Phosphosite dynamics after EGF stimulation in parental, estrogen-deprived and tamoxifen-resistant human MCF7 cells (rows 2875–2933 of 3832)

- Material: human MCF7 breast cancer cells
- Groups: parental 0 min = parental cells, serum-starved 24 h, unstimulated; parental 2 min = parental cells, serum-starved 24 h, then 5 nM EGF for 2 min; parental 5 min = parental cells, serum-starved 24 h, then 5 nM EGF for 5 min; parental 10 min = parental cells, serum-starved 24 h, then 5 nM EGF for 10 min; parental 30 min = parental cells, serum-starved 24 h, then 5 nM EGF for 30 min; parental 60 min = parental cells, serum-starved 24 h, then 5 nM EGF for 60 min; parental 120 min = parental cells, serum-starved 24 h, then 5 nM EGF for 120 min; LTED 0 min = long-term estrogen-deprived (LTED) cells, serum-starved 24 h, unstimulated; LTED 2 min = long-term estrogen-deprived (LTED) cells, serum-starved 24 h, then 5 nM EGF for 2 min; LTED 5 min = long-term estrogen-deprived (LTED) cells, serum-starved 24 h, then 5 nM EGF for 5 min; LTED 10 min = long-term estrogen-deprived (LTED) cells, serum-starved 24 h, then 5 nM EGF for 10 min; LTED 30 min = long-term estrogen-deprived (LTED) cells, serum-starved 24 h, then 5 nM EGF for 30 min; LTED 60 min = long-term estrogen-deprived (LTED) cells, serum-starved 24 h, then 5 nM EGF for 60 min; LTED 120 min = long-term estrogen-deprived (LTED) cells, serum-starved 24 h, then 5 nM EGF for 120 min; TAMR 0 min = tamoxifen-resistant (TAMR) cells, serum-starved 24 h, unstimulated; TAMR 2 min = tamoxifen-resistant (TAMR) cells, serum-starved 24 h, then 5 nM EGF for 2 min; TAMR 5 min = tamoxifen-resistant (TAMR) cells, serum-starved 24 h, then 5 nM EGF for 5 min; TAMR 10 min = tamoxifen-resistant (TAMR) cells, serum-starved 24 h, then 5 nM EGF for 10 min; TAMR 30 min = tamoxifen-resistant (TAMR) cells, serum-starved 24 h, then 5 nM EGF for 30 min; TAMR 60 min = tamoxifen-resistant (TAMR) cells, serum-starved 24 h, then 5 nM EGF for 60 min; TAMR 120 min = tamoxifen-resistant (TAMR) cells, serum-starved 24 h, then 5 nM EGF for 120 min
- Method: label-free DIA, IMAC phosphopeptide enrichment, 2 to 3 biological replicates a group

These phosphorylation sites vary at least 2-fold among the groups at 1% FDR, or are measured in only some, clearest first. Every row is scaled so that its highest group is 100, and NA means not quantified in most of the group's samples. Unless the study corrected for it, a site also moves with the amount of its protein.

| Symbol | Residue | Protein id | Description | parental 0 min | parental 2 min | parental 5 min | parental 10 min | parental 30 min | parental 60 min | parental 120 min | LTED 0 min | LTED 2 min | LTED 5 min | LTED 10 min | LTED 30 min | LTED 60 min | LTED 120 min | TAMR 0 min | TAMR 2 min | TAMR 5 min | TAMR 10 min | TAMR 30 min | TAMR 60 min | TAMR 120 min |
| --- | --- | --- | --- | --- | --- | --- | --- | --- | --- | --- | --- | --- | --- | --- | --- | --- | --- | --- | --- | --- | --- | --- | --- | --- |
| MARVELD2 | S173 | Q8N4S9 | MARVEL domain-containing protein 2 | 27 | 59 | 31 | 89 | 88 | 59 | 58 | NA | NA | NA | 23 | 50 | 43 | NA | NA | 73 | 100 | 53 | 71 | 70 | 22 |
| SLC36A4 | T35 and/or S36 | Q6YBV0 | Neutral amino acid uniporter 4 | 78 | 100 | 79 | 86 | 81 | 95 | 64 | NA | NA | NA | 15 | NA | 15 | NA | 63 | 67 | 70 | 52 | 58 | 62 | 62 |
| ADAM17 | S819 | P78536 | Disintegrin and metalloproteinase domain-containing protein 17 | 24 | 29 | 79 | 100 | 39 | 32 | 18 | NA | NA | 32 | 42 | 35 | 22 | NA | NA | 82 | 77 | 46 | 30 | NA | NA |
| MEF2A | S98 | Q02078 | Myocyte-specific enhancer factor 2A | 47 | 47 | 36 | 32 | 42 | 37 | 60 | 100 | 93 | 88 | 87 | 94 | 96 | 93 | 49 | 30 | 34 | 38 | 38 | 61 | 71 |
| TMOD3 | S71 | Q9NYL9 | Tropomodulin-3 | NA | NA | NA | NA | NA | NA | NA | 15 | 43 | 100 | 68 | 49 | 29 | 16 | NA | NA | NA | 18 | NA | NA | NA |
| KRCC1 | S183 | Q9NPI7 | Lysine-rich coiled-coil protein 1 | NA | NA | NA | 55 | 37 | 19 | NA | NA | NA | 35 | 79 | 100 | 52 | NA | NA | NA | 37 | NA | 45 | NA | NA |
| RSF1 | S397 | Q96T23 | Remodeling and spacing factor 1 | 80 | 83 | 72 | 73 | 72 | 87 | 100 | 77 | 66 | 86 | 79 | 73 | 70 | 85 | 60 | 48 | 44 | 47 | 31 | 33 | 43 |
| NOP56 | S519 | O00567 | Nucleolar protein 56 | 22 | 33 | 29 | 36 | 36 | 33 | 17 | 23 | 18 | 22 | 18 | 17 | 30 | 17 | 100 | 100 | 70 | 74 | 79 | 100 | 84 |
| RPS2 | T252 | P15880 | Small ribosomal subunit protein uS5 | NA | NA | 46 | 57 | 32 | NA | NA | NA | NA | 24 | 57 | 83 | 59 | 29 | NA | 70 | 92 | 100 | 77 | 54 | 29 |
| LPIN1 | S294 | Q14693 | Phosphatidate phosphatase LPIN1 | 66 | 72 | 58 | 59 | 70 | 96 | 93 | 90 | 77 | 69 | 52 | 55 | 84 | 100 | 37 | 34 | 36 | 31 | 31 | 22 | 32 |
| H2BC12L | S37 | P57053 | Histone H2B type F-S | 30 | 47 | 69 | 79 | 65 | 44 | 42 | 41 | 49 | 68 | 100 | 74 | 95 | 88 | 22 | 23 | 39 | 39 | 50 | 38 | 33 |
| TRIM24 | S209 | O15164 | Transcription intermediary factor 1-alpha | 31 | 28 | 32 | 26 | 24 | 50 | 21 | 21 | 18 | 15 | 18 | 25 | 31 | NA | 78 | 71 | 85 | 100 | 79 | 99 | 92 |
| YEATS2 | T407 | Q9ULM3 | YEATS domain-containing protein 2 | 73 | 77 | 74 | 47 | 77 | 100 | 95 | 52 | 42 | 35 | 75 | 55 | 83 | 83 | 27 | 27 | 23 | 14 | 25 | 27 | NA |
| TRAM1 | S365 | Q15629 | Translocating chain-associated membrane protein 1 | 37 | 65 | 39 | 44 | 56 | 64 | 56 | 84 | 100 | 66 | 66 | 77 | 71 | 69 | 42 | 30 | 31 | 24 | 26 | 31 | 52 |
| SPRED2 | S206 | Q7Z698 | Sprouty-related, EVH1 domain-containing protein 2 | 35 | 26 | 41 | 57 | 39 | 20 | 24 | 49 | 52 | 67 | 100 | 83 | 87 | 62 | 24 | 61 | 61 | 52 | 43 | 53 | 25 |
| RPS6KB1 | S452 | P23443 | Ribosomal protein S6 kinase beta-1 | 22 | 49 | 56 | 100 | 89 | 45 | 44 | 23 | 25 | 24 | 44 | 54 | 49 | 40 | 20 | 32 | 37 | 40 | 39 | 41 | 30 |
| BLTP3A | S1106 | Q6BDS2 | Bridge-like lipid transfer protein family member 3A | 31 | 42 | 33 | 28 | 38 | 34 | 31 | NA | NA | 39 | 29 | 27 | 31 | 34 | 47 | 51 | 57 | 61 | 66 | 82 | 100 |
| GON4L | S1268 | Q3T8J9 | GON-4-like protein | 91 | 88 | 88 | 79 | 76 | 83 | 100 | 64 | 72 | 64 | 57 | 39 | 62 | 62 | 32 | 34 | 38 | 41 | 37 | 31 | 44 |
| TOP2B | S1552 | Q02880 | DNA topoisomerase 2-beta | 55 | 55 | 57 | 48 | 49 | 44 | 49 | 100 | 98 | 88 | 84 | 69 | 65 | 74 | 79 | 62 | 70 | 67 | 52 | 44 | 58 |
| CEP350 | S2115 | Q5VT06 | Centrosome-associated protein 350 | 92 | 100 | 99 | 96 | 94 | 99 | 81 | 94 | 91 | 86 | 87 | 80 | 85 | 76 | 43 | 20 | 42 | 34 | 34 | 32 | 30 |
| SMARCAD1 | S79 | Q9H4L7 | SWI/SNF-related matrix-associated actin-dependent regulator of chromatin subfamily A containing DEAD/H box 1 | 83 | 75 | 87 | 94 | 91 | 87 | 100 | 31 | 42 | 63 | 93 | 67 | 62 | 47 | NA | 47 | 56 | 69 | 58 | 39 | 27 |
| CDK17 | S137 | Q00537 | Cyclin-dependent kinase 17 | 59 | 52 | 43 | 46 | 58 | 56 | 62 | 58 | 45 | 45 | 42 | 48 | 42 | 56 | 94 | 97 | 100 | 94 | 78 | 85 | 85 |
| ICE1 | S393 | Q9Y2F5 | Little elongation complex subunit 1 | 52 | 60 | 47 | 49 | 58 | 51 | 47 | NA | 36 | 31 | 34 | 37 | NA | NA | 75 | 72 | 93 | 75 | 81 | 98 | 100 |
| RANBP2 | S1894 | P49792 | E3 SUMO-protein ligase RanBP2 | NA | NA | NA | 40 | 16 | NA | NA | NA | NA | 56 | 78 | 67 | 46 | NA | NA | NA | 51 | 100 | 68 | 45 | NA |
| DTNB | S394 | O60941 | Dystrobrevin beta | 99 | 100 | 95 | NA | NA | 99 | NA | 46 | 45 | 42 | 42 | 37 | 45 | NA | NA | NA | 27 | 25 | NA | NA | NA |
| PHF2 | S882 | O75151 | Lysine-specific demethylase PHF2 | 49 | 54 | 51 | 48 | 53 | 53 | 53 | 75 | 75 | 79 | 70 | 74 | 76 | 78 | 96 | 89 | 84 | 89 | 94 | 100 | 97 |
| ATP2B4 | T1181 | P23634 | Plasma membrane calcium-transporting ATPase 4 | 70 | 60 | 62 | 85 | 96 | 100 | 92 | 29 | 30 | 34 | 35 | 43 | 50 | 52 | 29 | 31 | 50 | 43 | 55 | 51 | 55 |
| PTPN3 | S359 | P26045 | Tyrosine-protein phosphatase non-receptor type 3 | 91 | 100 | 56 | 30 | 75 | 94 | 93 | 68 | 67 | 44 | 45 | 52 | 59 | 76 | 73 | 40 | 36 | 31 | 39 | 55 | 62 |
| ERBIN | S1310 | Q96RT1 | Erbin | 76 | 94 | 94 | 66 | 100 | 91 | 90 | 45 | 63 | 40 | 58 | 60 | 59 | 72 | NA | 35 | NA | 22 | 28 | 23 | 34 |
| ZSCAN29 | S153 | Q8IWY8 | Zinc finger and SCAN domain-containing protein 29 | 100 | 79 | 83 | 85 | 90 | 92 | 80 | 68 | 72 | 60 | 94 | 71 | 89 | 100 | 38 | NA | 38 | 26 | 36 | 35 | 34 |
| GRIP1 | S847 | Q9Y3R0 | Glutamate receptor-interacting protein 1 | 100 | 61 | 51 | 38 | 50 | 38 | 37 | NA | 13 | 20 | NA | 23 | 15 | 22 | 36 | 25 | 33 | 37 | 37 | 24 | 40 |
| EPRS1 | S747 | P07814 | Bifunctional glutamate/proline--tRNA ligase | NA | NA | 12 | NA | NA | NA | NA | 15 | NA | NA | NA | NA | NA | NA | NA | 68 | 100 | 28 | NA | 29 | 29 |
| SKA3 | S119 | Q8IX90 | Spindle and kinetochore-associated protein 3 | 100 | 99 | 92 | 86 | 86 | 88 | 82 | 89 | 80 | 82 | 76 | 78 | 76 | 68 | 50 | 50 | 48 | 43 | 50 | 45 | 43 |
| NOLC1 | S397 | Q14978 | Nucleolar and coiled-body phosphoprotein 1 | 55 | 52 | 50 | 54 | 51 | 55 | 56 | 42 | 39 | 31 | 33 | 31 | 30 | 35 | 86 | 100 | 58 | 71 | 59 | 76 | 62 |
| ARMC10 | S45 | Q8N2F6 | Armadillo repeat-containing protein 10 | NA | 38 | 38 | NA | NA | 38 | NA | 40 | 24 | NA | NA | NA | 34 | 31 | 94 | 100 | 69 | 74 | 74 | 80 | 77 |
| GAPDH | S122 | P04406 | Glyceraldehyde-3-phosphate dehydrogenase | NA | 35 | 66 | NA | NA | 24 | 40 | 29 | NA | NA | NA | 31 | NA | NA | 100 | 95 | 86 | 96 | 87 | 97 | 100 |
| WAPL | S130 | Q7Z5K2 | Wings apart-like protein homolog | 19 | 23 | 20 | 20 | 14 | NA | NA | 23 | 100 | 68 | 58 | 31 | 24 | 33 | 30 | 34 | 44 | 45 | 40 | 44 | 33 |
| H1-5 | T11 | P16401 | Histone H1.5 | 15 | 21 | 17 | 18 | 18 | 22 | 22 | 66 | 68 | 59 | 66 | 65 | 54 | 42 | 55 | 100 | 76 | 49 | 61 | 47 | 48 |
| RPS6KB2 | S416 | Q9UBS0 | Ribosomal protein S6 kinase beta-2 | NA | NA | NA | 16 | NA | NA | NA | NA | NA | NA | 13 | NA | NA | NA | NA | 50 | 82 | 100 | 76 | 40 | NA |
| PALM3 | S155 | A6NDB9 | Paralemmin-3 | NA | NA | NA | 26 | 12 | NA | NA | NA | 44 | 90 | NA | 100 | 63 | 65 | 40 | 61 | 39 | NA | NA | 61 | 37 |
| DTNA | S458 | Q9Y4J8 | Dystrobrevin alpha | 80 | 100 | 79 | 73 | 97 | 88 | 84 | NA | NA | NA | NA | 24 | NA | 32 | NA | NA | NA | NA | NA | NA | NA |
| SURF6 | S138 | O75683 | Surfeit locus protein 6 | 100 | 97 | 69 | 61 | 69 | 56 | 58 | 22 | 20 | 17 | 18 | 13 | 14 | 16 | 56 | 37 | 46 | 65 | 58 | 62 | 60 |
| HIPK3 | Y359 | Q9H422 | Homeodomain-interacting protein kinase 3 | 100 | 86 | 85 | 75 | 96 | 80 | 97 | 58 | 76 | 67 | 65 | 58 | 66 | 66 | NA | NA | NA | NA | NA | NA | 29 |
| DCLRE1B | S379 | Q9H816 | 5' exonuclease Apollo | 50 | 24 | 36 | 41 | 17 | 65 | 60 | 99 | 100 | 82 | 71 | 77 | 70 | 88 | NA | NA | NA | NA | NA | NA | NA |
| ABLIM3 | S373 | O94929 | Actin-binding LIM protein 3 | 51 | 49 | 39 | 38 | 47 | 49 | 44 | 79 | 100 | 72 | 46 | 70 | 70 | 87 | NA | NA | NA | NA | NA | NA | NA |
| TMPO | S351 | P42166 | Lamina-associated polypeptide 2, isoform alpha | 58 | 58 | 60 | 55 | 46 | 52 | 57 | 100 | 82 | 88 | 98 | 77 | 78 | 91 | 65 | 65 | 66 | 62 | 53 | 43 | 42 |
| DENND1A | T707 | Q8TEH3 | DENN domain-containing protein 1A | 100 | 73 | 74 | 54 | 64 | 89 | 85 | 83 | 74 | 82 | 51 | 74 | 73 | 73 | 38 | 26 | 22 | 41 | 45 | 34 | 63 |
| PHF14 | S25 | O94880 | PHD finger protein 14 | 14 | NA | 23 | 20 | 19 | 32 | 26 | 100 | 75 | 67 | 23 | 40 | 57 | 72 | NA | NA | NA | NA | NA | NA | NA |
| MAP3K2 | S239 | Q9Y2U5 | Mitogen-activated protein kinase kinase kinase 2 | 43 | 45 | 45 | 41 | 49 | 48 | 46 | 67 | 68 | 68 | 68 | 68 | 55 | 58 | 86 | 78 | 100 | 91 | 91 | 77 | 84 |
| CTAGE1 | S491 | Q96RT6 | cTAGE family member 2 | 41 | 57 | 53 | 47 | 54 | 54 | 51 | 90 | 92 | 97 | 93 | 80 | 100 | 90 | 46 | 36 | 28 | 41 | 45 | 56 | 55 |
| MYOF | S340 | Q9NZM1 | Myoferlin | 65 | NA | NA | 59 | 51 | 76 | 100 | 56 | NA | 67 | 61 | 61 | 49 | 51 | NA | 16 | NA | NA | NA | NA | NA |
| FKBP3 | S152 | Q00688 | Peptidyl-prolyl cis-trans isomerase FKBP3 | 37 | 29 | 34 | 29 | 33 | 25 | 23 | 90 | 100 | 71 | 66 | 56 | 92 | 68 | 28 | 44 | 25 | 29 | 32 | 25 | 22 |
| TARBP2 | S246 | Q15633 | RISC-loading complex subunit TARBP2 | 41 | 31 | 16 | 20 | 35 | NA | 39 | NA | NA | NA | NA | NA | 57 | NA | 82 | 47 | 39 | 57 | 57 | 96 | 100 |
| AFDN | S424 | P55196 | Afadin | 34 | 16 | 26 | 28 | 22 | 28 | 28 | 22 | NA | NA | NA | NA | 27 | 31 | 100 | 52 | 44 | 82 | 78 | 79 | 72 |
| PXN | Y118 | P49023 | Paxillin | 52 | 75 | 56 | 49 | 38 | 40 | 39 | 28 | 48 | 52 | 28 | 34 | 30 | 29 | 68 | 87 | 100 | 63 | 58 | 56 | 57 |
| LSM2 | S65 | Q9Y333 | U6 snRNA-associated Sm-like protein LSm2 | 22 | NA | 26 | 20 | 32 | 21 | 25 | 41 | 49 | 33 | 45 | 42 | 31 | 33 | 88 | 73 | 83 | 69 | 100 | 92 | 88 |
| TJAP1 | S214 | Q5JTD0 | Tight junction-associated protein 1 | NA | NA | NA | NA | NA | NA | NA | 17 | 36 | 83 | 100 | 100 | 83 | 50 | NA | 29 | 81 | 67 | 24 | 28 | NA |
| MARK3 | S400 | P27448 | MAP/microtubule affinity-regulating kinase 3 | 66 | 66 | 64 | 60 | 69 | 98 | 100 | 92 | 93 | 56 | 54 | 60 | 54 | 79 | 35 | 31 | 29 | 30 | 31 | 24 | 41 |
| NUBP1 | S312 | P53384 | Cytosolic Fe-S cluster assembly factor NUBP1 | 100 | 83 | 85 | 78 | 68 | 74 | 97 | 54 | 57 | 57 | 43 | 57 | 52 | 58 | 61 | 33 | 42 | 55 | 34 | 26 | 31 |